Title: Proteome of Saccharomyces cerevisiae wild-type, ubc4Δ and ubc5Δ strains during exponential growth

Ubc4 and Ubc5 are two nearly identical ubiquitin-conjugating (E2) enzymes in budding yeast. They work with many ubiquitin ligases to tag proteins for proteasomal degradation. Ubc4 is the main form in growing cells, while Ubc5 is mostly expressed in stationary phase or under stress. Wild-type, ubc4Δ and ubc5Δ cells from the W303 background were grown in rich glucose medium at 25 °C and harvested in mid-exponential phase for whole-cell proteome measurement.

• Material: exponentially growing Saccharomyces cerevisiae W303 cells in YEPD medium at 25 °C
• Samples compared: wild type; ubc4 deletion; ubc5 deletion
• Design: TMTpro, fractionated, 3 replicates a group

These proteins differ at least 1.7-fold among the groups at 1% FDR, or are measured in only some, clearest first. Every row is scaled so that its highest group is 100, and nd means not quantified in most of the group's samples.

• UBC4; wild type = 100, ubc4 deletion = 20, ubc5 deletion = 100
• CHA1; wild type = 29, ubc4 deletion = 100, ubc5 deletion = 27
• GAP1; wild type = 100, ubc4 deletion = 19, ubc5 deletion = 94
• MEP2; wild type = 98, ubc4 deletion = 32, ubc5 deletion = 100
• NIP100; wild type = 100, ubc4 deletion = 36, ubc5 deletion = 97
• PHO5; wild type = 95, ubc4 deletion = 24, ubc5 deletion = 100
• REP2; wild type = 40, ubc4 deletion = 100, ubc5 deletion = 48
• TY1A-LR1; wild type = 47, ubc4 deletion = 100, ubc5 deletion = 45
• PHO12; wild type = 92, ubc4 deletion = 30, ubc5 deletion = 100
• TY1A-NL1; wild type = 52, ubc4 deletion = 100, ubc5 deletion = 45
• TY1B-OL; wild type = 49, ubc4 deletion = 100, ubc5 deletion = 48
• GIT1; wild type = 100, ubc4 deletion = 39, ubc5 deletion = 87
• SER3; wild type = 100, ubc4 deletion = 40, ubc5 deletion = 94
• TY1B-MR1; wild type = 54, ubc4 deletion = 100, ubc5 deletion = 52
• SPL2; wild type = 100, ubc4 deletion = 45, ubc5 deletion = 93
• ICL1; wild type = 40, ubc4 deletion = 100, ubc5 deletion = 45
• TY1B-H; wild type = 54, ubc4 deletion = 100, ubc5 deletion = 53
• MLS1; wild type = 36, ubc4 deletion = 100, ubc5 deletion = 49
• SPE1; wild type = 99, ubc4 deletion = 40, ubc5 deletion = 100
• KIP1; wild type = 46, ubc4 deletion = 30, ubc5 deletion = 100
• VTC3; wild type = 95, ubc4 deletion = 50, ubc5 deletion = 100
• BNA2; wild type = 56, ubc4 deletion = 100, ubc5 deletion = 56
• RAF1; wild type = 55, ubc4 deletion = 100, ubc5 deletion = 55
• MSD1; wild type = 99, ubc4 deletion = 47, ubc5 deletion = 100
• HSP82; wild type = 56, ubc4 deletion = 100, ubc5 deletion = 58
• PHO89; wild type = 100, ubc4 deletion = 52, ubc5 deletion = 99
• TY1B-LR3; wild type = 55, ubc4 deletion = 100, ubc5 deletion = 54
• TY1A-DR2; wild type = 59, ubc4 deletion = 100, ubc5 deletion = 56
• GCV1; wild type = 53, ubc4 deletion = 100, ubc5 deletion = 47
• HO; wild type = 96, ubc4 deletion = 57, ubc5 deletion = 100
• YPL068C; wild type = 58, ubc4 deletion = 100, ubc5 deletion = 54
• GCV2; wild type = 60, ubc4 deletion = 100, ubc5 deletion = 57
• CRG1; wild type = 57, ubc4 deletion = 100, ubc5 deletion = 56
• PCK1; wild type = 56, ubc4 deletion = 100, ubc5 deletion = 61
• TPO2; wild type = 57, ubc4 deletion = 100, ubc5 deletion = 57
• YGP1; wild type = 58, ubc4 deletion = 100, ubc5 deletion = 55

In the ubc4 deletion, Ty1 retrotransposon Gag and Gag-Pol proteins, the chaperone HSP82, the glyoxylate-cycle enzymes ICL1 and MLS1, and the 2-micron plasmid proteins REP2 and RAF1 are higher. The amino-acid and ammonium permeases GAP1 and MEP2 and the phosphate-regulated PHO5, PHO12 and PHO89 are lower. UBC4 keeps about a fifth of its wild-type signal in the deletion, which probably reflects ratio compression in isobaric tagging rather than remaining protein, and each mutant is a single engineered strain compared against the parent.